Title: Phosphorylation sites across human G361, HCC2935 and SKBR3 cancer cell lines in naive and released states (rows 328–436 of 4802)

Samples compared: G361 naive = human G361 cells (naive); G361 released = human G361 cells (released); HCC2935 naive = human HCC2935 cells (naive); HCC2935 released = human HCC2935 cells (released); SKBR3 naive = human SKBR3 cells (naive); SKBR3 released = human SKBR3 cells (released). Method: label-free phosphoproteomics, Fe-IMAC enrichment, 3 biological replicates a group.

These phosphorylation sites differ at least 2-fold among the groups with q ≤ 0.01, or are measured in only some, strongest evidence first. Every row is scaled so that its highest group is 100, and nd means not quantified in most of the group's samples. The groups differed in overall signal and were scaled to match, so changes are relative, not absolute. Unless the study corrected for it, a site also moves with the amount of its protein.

- MPRIP S993 (Myosin phosphatase Rho-interacting protein) [Q6WCQ1] | G361 naive = 9, G361 released = 8, HCC2935 naive = 100, HCC2935 released = 57, SKBR3 naive = 41, SKBR3 released = 39
- PLEKHA5 S855 (Pleckstrin homology domain-containing family A member 5) [Q9HAU0] | G361 naive = 100, G361 released = 34, HCC2935 naive = 16, HCC2935 released = 26, SKBR3 naive = 4, SKBR3 released = 2
- PEAK1 S1036 (Inactive tyrosine-protein kinase PEAK1) [Q9H792] | G361 naive = 100, G361 released = nd, HCC2935 naive = 29, HCC2935 released = 34, SKBR3 naive = 8, SKBR3 released = 8
- AHNAK S216 (Neuroblast differentiation-associated protein AHNAK) [Q09666] | G361 naive = 14, G361 released = 13, HCC2935 naive = 77, HCC2935 released = 75, SKBR3 naive = 90, SKBR3 released = 100
- COBLL1 S911 (Cordon-bleu protein-like 1) [Q53SF7] | G361 naive = 6, G361 released = nd, HCC2935 naive = 81, HCC2935 released = 100, SKBR3 naive = 25, SKBR3 released = nd
- PHLDB2 S980 (Pleckstrin homology-like domain family B member 2) [Q86SQ0] | G361 naive = nd, G361 released = nd, HCC2935 naive = 81, HCC2935 released = 100, SKBR3 naive = 5, SKBR3 released = nd
- OSBPL3 S304 (Oxysterol-binding protein-related protein 3) [Q9H4L5] | G361 naive = 14, G361 released = 12, HCC2935 naive = 100, HCC2935 released = 86, SKBR3 naive = 37, SKBR3 released = 33
- RAB11FIP1 S357 (Rab11 family-interacting protein 1) [Q6WKZ4] | G361 naive = 14, G361 released = 12, HCC2935 naive = 100, HCC2935 released = 94, SKBR3 naive = 79, SKBR3 released = 67
- NAV3/NAV2 S1215 (Neuron navigator 3) [Q8IVL0] | G361 naive = 88, G361 released = 100, HCC2935 naive = 26, HCC2935 released = 40, SKBR3 naive = 13, SKBR3 released = 13
- TNKS1BP1 S1297 (182 kDa tankyrase-1-binding protein) [Q9C0C2] | G361 naive = 11, G361 released = 11, HCC2935 naive = 100, HCC2935 released = 99, SKBR3 naive = 55, SKBR3 released = 67
- CLASP1 S1091 (CLIP-associating protein 1) [Q7Z460] | G361 naive = 90, G361 released = 100, HCC2935 naive = 28, HCC2935 released = 39, SKBR3 naive = 10, SKBR3 released = 9
- PAK1 S204 (Serine/threonine-protein kinase PAK 1) [Q13153] | G361 naive = 32, G361 released = 28, HCC2935 naive = 100, HCC2935 released = 97, SKBR3 naive = 9, SKBR3 released = 7
- PHLDB1 S1017 (Pleckstrin homology-like domain family B member 1) [Q86UU1] | G361 naive = 68, G361 released = 72, HCC2935 naive = 60, HCC2935 released = 100, SKBR3 naive = 9, SKBR3 released = nd
- COBLL1 S256 (Cordon-bleu protein-like 1) [Q53SF7] | G361 naive = 6, G361 released = 4, HCC2935 naive = 26, HCC2935 released = 100, SKBR3 naive = nd, SKBR3 released = 40
- TNKS1BP1 S1158 (182 kDa tankyrase-1-binding protein) [Q9C0C2] | G361 naive = 8, G361 released = 7, HCC2935 naive = 74, HCC2935 released = 66, SKBR3 naive = 82, SKBR3 released = 100
- PHACTR2 S560 (Phosphatase and actin regulator 2) [O75167] | G361 naive = 10, G361 released = 7, HCC2935 naive = nd, HCC2935 released = 21, SKBR3 naive = 100, SKBR3 released = 94
- EIF4G3 S1156 (Eukaryotic translation initiation factor 4 gamma 3) [O43432] | G361 naive = 100, G361 released = 90, HCC2935 naive = 3, HCC2935 released = 6, SKBR3 naive = 10, SKBR3 released = 8
- TASOR S979 (Protein TASOR) [Q9UK61] | G361 naive = 100, G361 released = 90, HCC2935 naive = 13, HCC2935 released = 11, SKBR3 naive = 31, SKBR3 released = 28
- DOCK7 S439 (Dedicator of cytokinesis protein 7) [Q96N67] | G361 naive = 22, G361 released = 19, HCC2935 naive = 7, HCC2935 released = 13, SKBR3 naive = 48, SKBR3 released = 100
- YWHAZ S207 (14-3-3 protein zeta/delta) [P63104] | G361 naive = 100, G361 released = 62, HCC2935 naive = 12, HCC2935 released = 3, SKBR3 naive = 20, SKBR3 released = 23
- PPP1R14A S26 (Protein phosphatase 1 regulatory subunit 14A) [Q96A00] | G361 naive = 100, G361 released = 99, HCC2935 naive = nd, HCC2935 released = 6, SKBR3 naive = nd, SKBR3 released = nd
- DDX21 S71 (Nucleolar RNA helicase 2) [Q9NR30] | G361 naive = 28, G361 released = 27, HCC2935 naive = 14, HCC2935 released = 11, SKBR3 naive = 82, SKBR3 released = 100
- PKP2 S151 (Plakophilin-2) [Q99959] | G361 naive = nd, G361 released = nd, HCC2935 naive = 45, HCC2935 released = 100, SKBR3 naive = 12, SKBR3 released = 11
- TOE1 S5 (Target of EGR1 protein 1) [Q96GM8] | G361 naive = 35, G361 released = 35, HCC2935 naive = nd, HCC2935 released = 10, SKBR3 naive = 77, SKBR3 released = 100
- DDX21 S121 (Nucleolar RNA helicase 2) [Q9NR30] | G361 naive = 32, G361 released = 30, HCC2935 naive = 14, HCC2935 released = 14, SKBR3 naive = 91, SKBR3 released = 100
- OTUD7B T547 (OTU domain-containing protein 7B) [Q6GQQ9] | G361 naive = 92, G361 released = 100, HCC2935 naive = 24, HCC2935 released = 32, SKBR3 naive = 13, SKBR3 released = 10
- HDAC4 S632 (Histone deacetylase 4) [P56524] | G361 naive = 100, G361 released = 94, HCC2935 naive = 25, HCC2935 released = 28, SKBR3 naive = 8, SKBR3 released = 9
- GAS2L1 S316 (GAS2-like protein 1) [Q99501] | G361 naive = 17, G361 released = 11, HCC2935 naive = 9, HCC2935 released = 10, SKBR3 naive = 100, SKBR3 released = nd
- SSH3 S37 (Protein phosphatase Slingshot homolog 3) [Q8TE77] | G361 naive = 15, G361 released = 5, HCC2935 naive = 66, HCC2935 released = 75, SKBR3 naive = 100, SKBR3 released = 93
- PTS S19 (6-pyruvoyl tetrahydrobiopterin synthase) [Q03393] | G361 naive = 11, G361 released = 7, HCC2935 naive = 20, HCC2935 released = 22, SKBR3 naive = 67, SKBR3 released = 100
- KIF4A S801 (Chromosome-associated kinesin KIF4A) [O95239] | G361 naive = 12, G361 released = 12, HCC2935 naive = 100, HCC2935 released = 78, SKBR3 naive = 24, SKBR3 released = 27
- PHACTR2 S522 (Phosphatase and actin regulator 2) [O75167] | G361 naive = 11, G361 released = 10, HCC2935 naive = 35, HCC2935 released = 22, SKBR3 naive = 100, SKBR3 released = 70
- TP53I11 S14 (Tumor protein p53-inducible protein 11) [O14683] | G361 naive = 8, G361 released = 8, HCC2935 naive = 78, HCC2935 released = 100, SKBR3 naive = 18, SKBR3 released = 27
- ZNF217 S407 (Zinc finger protein 217) [O75362] | G361 naive = 12, G361 released = 11, HCC2935 naive = 17, HCC2935 released = 18, SKBR3 naive = 100, SKBR3 released = 84
- SIPA1L3 S1544 (Signal-induced proliferation-associated 1-like protein 3) [O60292] | G361 naive = 13, G361 released = 13, HCC2935 naive = 98, HCC2935 released = 100, SKBR3 naive = 25, SKBR3 released = 41
- CDH1 S793 (Cadherin-1) [P12830] | G361 naive = 10, G361 released = 11, HCC2935 naive = 99, HCC2935 released = 100, SKBR3 naive = nd, SKBR3 released = nd
- GLI3 S664 (Transcriptional activator GLI3) [P10071] | G361 naive = 100, G361 released = 80, HCC2935 naive = 7, HCC2935 released = nd, SKBR3 naive = 59, SKBR3 released = 62
- ARFGAP2 S432 (ADP-ribosylation factor GTPase-activating protein 2) [Q8N6H7] | G361 naive = 6, G361 released = 7, HCC2935 naive = 31, HCC2935 released = 30, SKBR3 naive = 99, SKBR3 released = 100
- PHLDB1 S419 (Pleckstrin homology-like domain family B member 1) [Q86UU1] | G361 naive = 67, G361 released = 61, HCC2935 naive = 62, HCC2935 released = 100, SKBR3 naive = 15, SKBR3 released = 12
- LMO7 T932 (LIM domain only protein 7) [Q8WWI1] | G361 naive = nd, G361 released = nd, HCC2935 naive = 58, HCC2935 released = 100, SKBR3 naive = 4, SKBR3 released = 8
- ADAM9 S758 (Disintegrin and metalloproteinase domain-containing protein 9) [Q13443] | G361 naive = 10, G361 released = 10, HCC2935 naive = 77, HCC2935 released = 100, SKBR3 naive = 20, SKBR3 released = 18
- CDC42EP3 S144 (Cdc42 effector protein 3) [Q9UKI2] | G361 naive = 17, G361 released = 15, HCC2935 naive = 86, HCC2935 released = 100, SKBR3 naive = 11, SKBR3 released = 23
- ARHGEF5 S184 (Rho guanine nucleotide exchange factor 5) [Q12774] | G361 naive = 5, G361 released = nd, HCC2935 naive = 72, HCC2935 released = 100, SKBR3 naive = 32, SKBR3 released = 39
- KDM2A S558 (Lysine-specific demethylase 2A) [Q9Y2K7] | G361 naive = 8, G361 released = 7, HCC2935 naive = 25, HCC2935 released = 21, SKBR3 naive = 55, SKBR3 released = 100
- RAP1GAP S441 (Rap1 GTPase-activating protein 1) [P47736] | G361 naive = 28, G361 released = 25, HCC2935 naive = 10, HCC2935 released = 10, SKBR3 naive = 95, SKBR3 released = 100
- DBNL T291 (Drebrin-like protein) [Q9UJU6] | G361 naive = 6, G361 released = 8, HCC2935 naive = 45, HCC2935 released = 37, SKBR3 naive = 82, SKBR3 released = 100
- AHNAK S1445 (Neuroblast differentiation-associated protein AHNAK) [Q09666] | G361 naive = 5, G361 released = 5, HCC2935 naive = 18, HCC2935 released = 15, SKBR3 naive = 66, SKBR3 released = 100
- TACC2 S962 (Transforming acidic coiled-coil-containing protein 2) [O95359] | G361 naive = nd, G361 released = nd, HCC2935 naive = 6, HCC2935 released = nd, SKBR3 naive = 72, SKBR3 released = 100
- DAPK1 S333 (Death-associated protein kinase 1) [P53355] | G361 naive = 11, G361 released = 8, HCC2935 naive = 76, HCC2935 released = 100, SKBR3 naive = nd, SKBR3 released = nd
- PAG1 S295 (Phosphoprotein associated with glycosphingolipid-enriched microdomains 1) [Q9NWQ8] | G361 naive = 100, G361 released = 97, HCC2935 naive = 3, HCC2935 released = nd, SKBR3 naive = nd, SKBR3 released = 3
- FAM83H S523 (Protein FAM83H) [Q6ZRV2] | G361 naive = 16, G361 released = 17, HCC2935 naive = 90, HCC2935 released = 100, SKBR3 naive = 49, SKBR3 released = 67
- SORT1 S825 (Sortilin) [Q99523] | G361 naive = 10, G361 released = 12, HCC2935 naive = nd, HCC2935 released = nd, SKBR3 naive = 100, SKBR3 released = 49
- EPB41L1 S75 (Band 4.1-like protein 1) [Q9H4G0] | G361 naive = 9, G361 released = 10, HCC2935 naive = 80, HCC2935 released = 100, SKBR3 naive = 92, SKBR3 released = 90
- PDCD4 S94 (Programmed cell death protein 4) [Q53EL6] | G361 naive = 100, G361 released = 88, HCC2935 naive = 11, HCC2935 released = 13, SKBR3 naive = 27, SKBR3 released = 23
- F11R S284 (Junctional adhesion molecule A) [Q9Y624] | G361 naive = 9, G361 released = 6, HCC2935 naive = 83, HCC2935 released = 100, SKBR3 naive = 32, SKBR3 released = 43
- DOCK9 S1275 (Dedicator of cytokinesis protein 9) [Q9BZ29] | G361 naive = nd, G361 released = 7, HCC2935 naive = 98, HCC2935 released = 100, SKBR3 naive = 55, SKBR3 released = 67
- AHNAK S5720 (Neuroblast differentiation-associated protein AHNAK) [Q09666] | G361 naive = 8, G361 released = 5, HCC2935 naive = 16, HCC2935 released = 17, SKBR3 naive = 89, SKBR3 released = 100
- MAPT S519 (Microtubule-associated protein tau) [P10636] | G361 naive = 100, G361 released = 4, HCC2935 naive = nd, HCC2935 released = nd, SKBR3 naive = nd, SKBR3 released = nd
- SPECC1L S832 (Cytospin-A) [Q69YQ0] | G361 naive = 6, G361 released = 6, HCC2935 naive = 42, HCC2935 released = 30, SKBR3 naive = 56, SKBR3 released = 100
- IQGAP3 S1424 (Ras GTPase-activating-like protein IQGAP3) [Q86VI3] | G361 naive = 7, G361 released = 5, HCC2935 naive = 59, HCC2935 released = 17, SKBR3 naive = 91, SKBR3 released = 100
- TJP2 S413 (Tight junction protein 2) [Q9UDY2] | G361 naive = nd, G361 released = 4, HCC2935 naive = 86, HCC2935 released = 100, SKBR3 naive = 21, SKBR3 released = 19
- ANKS1A S663 (Ankyrin repeat and SAM domain-containing protein 1A) [Q92625] | G361 naive = 84, G361 released = 84, HCC2935 naive = nd, HCC2935 released = 100, SKBR3 naive = 57, SKBR3 released = 7
- RAPGEF2 S1022 (Rap guanine nucleotide exchange factor 2) [Q9Y4G8] | G361 naive = 81, G361 released = 100, HCC2935 naive = 48, HCC2935 released = 74, SKBR3 naive = 13, SKBR3 released = 16
- TOMM22 S15 (Mitochondrial import receptor subunit TOM22 homolog) [Q9NS69] | G361 naive = 12, G361 released = 9, HCC2935 naive = 89, HCC2935 released = 100, SKBR3 naive = 25, SKBR3 released = 41
- DDX21 S13 (Nucleolar RNA helicase 2) [Q9NR30] | G361 naive = 27, G361 released = 25, HCC2935 naive = 12, HCC2935 released = 14, SKBR3 naive = 95, SKBR3 released = 100
- CTNND1 S352 (Catenin delta-1) [O60716] | G361 naive = 25, G361 released = 29, HCC2935 naive = 93, HCC2935 released = 100, SKBR3 naive = 13, SKBR3 released = 7
- REPS2 S493 (RalBP1-associated Eps domain-containing protein 2) [Q8NFH8] | G361 naive = 16, G361 released = 17, HCC2935 naive = 53, HCC2935 released = 100, SKBR3 naive = nd, SKBR3 released = 10
- TNS3 S1441 (Tensin-3) [Q68CZ2] | G361 naive = 45, G361 released = 47, HCC2935 naive = 88, HCC2935 released = 100, SKBR3 naive = 20, SKBR3 released = 12
- AHNAK T490 (Neuroblast differentiation-associated protein AHNAK) [Q09666] | G361 naive = 19, G361 released = 13, HCC2935 naive = 81, HCC2935 released = 93, SKBR3 naive = 88, SKBR3 released = 100
- TJP2 S1159 (Tight junction protein 2) [Q9UDY2] | G361 naive = 5, G361 released = 5, HCC2935 naive = 100, HCC2935 released = 48, SKBR3 naive = 32, SKBR3 released = 56
- FAM83H S647 (Protein FAM83H) [Q6ZRV2] | G361 naive = 17, G361 released = 12, HCC2935 naive = 90, HCC2935 released = 100, SKBR3 naive = 46, SKBR3 released = 61
- TNS3 S1149 (Tensin-3) [Q68CZ2] | G361 naive = nd, G361 released = nd, HCC2935 naive = 71, HCC2935 released = 100, SKBR3 naive = 13, SKBR3 released = 9
- IRF2BPL S69 (Probable E3 ubiquitin-protein ligase IRF2BPL) [Q9H1B7] | G361 naive = 17, G361 released = 11, HCC2935 naive = 100, HCC2935 released = 76, SKBR3 naive = 15, SKBR3 released = 11
- SHROOM3 S664 (Protein Shroom3) [Q8TF72] | G361 naive = 6, G361 released = 7, HCC2935 naive = 100, HCC2935 released = nd, SKBR3 naive = nd, SKBR3 released = nd
- TACC3 S558 (Transforming acidic coiled-coil-containing protein 3) [Q9Y6A5] | G361 naive = 15, G361 released = 13, HCC2935 naive = 98, HCC2935 released = 100, SKBR3 naive = 59, SKBR3 released = 66
- NEK4 S639 (Serine/threonine-protein kinase Nek4) [P51957] | G361 naive = 5, G361 released = 6, HCC2935 naive = nd, HCC2935 released = nd, SKBR3 naive = 26, SKBR3 released = 100
- ITPRID2 S1161 (Protein ITPRID2) [P28290] | G361 naive = 12, G361 released = 11, HCC2935 naive = 82, HCC2935 released = 100, SKBR3 naive = 15, SKBR3 released = 15
- NF1 T2565 (Neurofibromin) [P21359] | G361 naive = 100, G361 released = 100, HCC2935 naive = 35, HCC2935 released = 34, SKBR3 naive = 16, SKBR3 released = 13
- PHLDB1 S443 (Pleckstrin homology-like domain family B member 1) [Q86UU1] | G361 naive = 72, G361 released = 71, HCC2935 naive = 54, HCC2935 released = 100, SKBR3 naive = 16, SKBR3 released = 12
- KCTD3 S711 (BTB/POZ domain-containing protein KCTD3) [Q9Y597] | G361 naive = 18, G361 released = 13, HCC2935 naive = 27, HCC2935 released = 38, SKBR3 naive = 100, SKBR3 released = 80
- KIDINS220 S885 (Kinase D-interacting substrate of 220 kDa) [Q9ULH0] | G361 naive = nd, G361 released = 9, HCC2935 naive = 38, HCC2935 released = 69, SKBR3 naive = 92, SKBR3 released = 100
- LSR S432 (Lipolysis-stimulated lipoprotein receptor) [Q86X29] | G361 naive = nd, G361 released = nd, HCC2935 naive = 10, HCC2935 released = 11, SKBR3 naive = 75, SKBR3 released = 100
- EEF2 T57 (Elongation factor 2) [P13639] | G361 naive = 81, G361 released = 100, HCC2935 naive = 5, HCC2935 released = 2, SKBR3 naive = 16, SKBR3 released = 71
- SLK S779 (STE20-like serine/threonine-protein kinase) [Q9H2G2] | G361 naive = 8, G361 released = 6, HCC2935 naive = 100, HCC2935 released = 58, SKBR3 naive = 28, SKBR3 released = 38
- DCLK1 S36 (Serine/threonine-protein kinase DCLK1) [O15075] | G361 naive = 100, G361 released = 96, HCC2935 naive = 9, HCC2935 released = 9, SKBR3 naive = nd, SKBR3 released = nd
- ZNF185 S453 (Zinc finger protein 185) [O15231] | G361 naive = nd, G361 released = nd, HCC2935 naive = 100, HCC2935 released = 81, SKBR3 naive = 7, SKBR3 released = 13
- DCAF5 S794 (DDB1- and CUL4-associated factor 5) [Q96JK2] | G361 naive = 10, G361 released = 8, HCC2935 naive = 99, HCC2935 released = 100, SKBR3 naive = nd, SKBR3 released = nd
- DMWD S495 (Dystrophia myotonica WD repeat-containing protein) [Q09019] | G361 naive = 11, G361 released = 20, HCC2935 naive = nd, HCC2935 released = 13, SKBR3 naive = 96, SKBR3 released = 100
- TPRN S241 (Taperin) [Q4KMQ1] | G361 naive = nd, G361 released = 8, HCC2935 naive = 33, HCC2935 released = 26, SKBR3 naive = 59, SKBR3 released = 100
- PLEC S720 (Plectin) [Q15149] | G361 naive = 13, G361 released = 13, HCC2935 naive = 75, HCC2935 released = 100, SKBR3 naive = 19, SKBR3 released = 22
- SHROOM3 S403 (Protein Shroom3) [Q8TF72] | G361 naive = 6, G361 released = nd, HCC2935 naive = nd, HCC2935 released = 100, SKBR3 naive = 63, SKBR3 released = 52
- MAPK6 S189 (Mitogen-activated protein kinase 6) [Q16659] | G361 naive = 79, G361 released = 53, HCC2935 naive = 47, HCC2935 released = 100, SKBR3 naive = 8, SKBR3 released = 8
- PLEKHA5 S596 (Pleckstrin homology domain-containing family A member 5) [Q9HAU0] | G361 naive = 100, G361 released = 91, HCC2935 naive = nd, HCC2935 released = 16, SKBR3 naive = 5, SKBR3 released = nd
- DCLK1 S32 (Serine/threonine-protein kinase DCLK1) [O15075] | G361 naive = 100, G361 released = 91, HCC2935 naive = 10, HCC2935 released = 10, SKBR3 naive = nd, SKBR3 released = nd
- SPTBN1 T2187 (Spectrin beta chain, non-erythrocytic 1) [Q01082] | G361 naive = 100, G361 released = 85, HCC2935 naive = 22, HCC2935 released = 28, SKBR3 naive = 12, SKBR3 released = 9
- CNNM4 S664 (Metal transporter CNNM4) [Q6P4Q7] | G361 naive = 15, G361 released = 13, HCC2935 naive = 21, HCC2935 released = 25, SKBR3 naive = 100, SKBR3 released = 93
- FRMD8 S439 (FERM domain-containing protein 8) [Q9BZ67] | G361 naive = 11, G361 released = 9, HCC2935 naive = 17, HCC2935 released = 23, SKBR3 naive = 73, SKBR3 released = 100
- PRKCD T507 (Protein kinase C delta type) [Q05655] | G361 naive = nd, G361 released = 34, HCC2935 naive = 16, HCC2935 released = 8, SKBR3 naive = 42, SKBR3 released = 100
- UNC13D S150 (Protein unc-13 homolog D) [Q70J99] | G361 naive = nd, G361 released = nd, HCC2935 naive = nd, HCC2935 released = 5, SKBR3 naive = 51, SKBR3 released = 100
- AHNAK S5031 (Neuroblast differentiation-associated protein AHNAK) [Q09666] | G361 naive = 11, G361 released = 8, HCC2935 naive = 33, HCC2935 released = 49, SKBR3 naive = 83, SKBR3 released = 100
- DIP2C T264 (Disco-interacting protein 2 homolog C) [Q9Y2E4] | G361 naive = 100, G361 released = 99, HCC2935 naive = 18, HCC2935 released = 25, SKBR3 naive = 7, SKBR3 released = 10
- PPL S14 (Periplakin) [O60437] | G361 naive = nd, G361 released = nd, HCC2935 naive = 88, HCC2935 released = 100, SKBR3 naive = 12, SKBR3 released = 11
- ERF T526 (ETS domain-containing transcription factor ERF) [P50548] | G361 naive = 84, G361 released = 100, HCC2935 naive = 10, HCC2935 released = 8, SKBR3 naive = nd, SKBR3 released = 10
- ARAP3 S1380 (Arf-GAP with Rho-GAP domain, ANK repeat and PH domain-containing protein 3) [Q8WWN8] | G361 naive = 100, G361 released = 79, HCC2935 naive = nd, HCC2935 released = 22, SKBR3 naive = 6, SKBR3 released = nd
- TNS3 T632 (Tensin-3) [Q68CZ2] | G361 naive = nd, G361 released = nd, HCC2935 naive = 76, HCC2935 released = 100, SKBR3 naive = 13, SKBR3 released = 9
- ZC2HC1A S223 (Zinc finger C2HC domain-containing protein 1A) [Q96GY0] | G361 naive = 16, G361 released = 15, HCC2935 naive = 18, HCC2935 released = 18, SKBR3 naive = 92, SKBR3 released = 100
- ANLN T364 (Anillin) [Q9NQW6] | G361 naive = 9, G361 released = 7, HCC2935 naive = 73, HCC2935 released = 69, SKBR3 naive = nd, SKBR3 released = 100
- ERBB2 S1073 (Receptor tyrosine-protein kinase erbB-2) [P04626] | G361 naive = nd, G361 released = nd, HCC2935 naive = 1, HCC2935 released = nd, SKBR3 naive = 100, SKBR3 released = 56
- MPRIP S619 (Myosin phosphatase Rho-interacting protein) [Q6WCQ1] | G361 naive = 9, G361 released = 8, HCC2935 naive = 100, HCC2935 released = 99, SKBR3 naive = 51, SKBR3 released = 31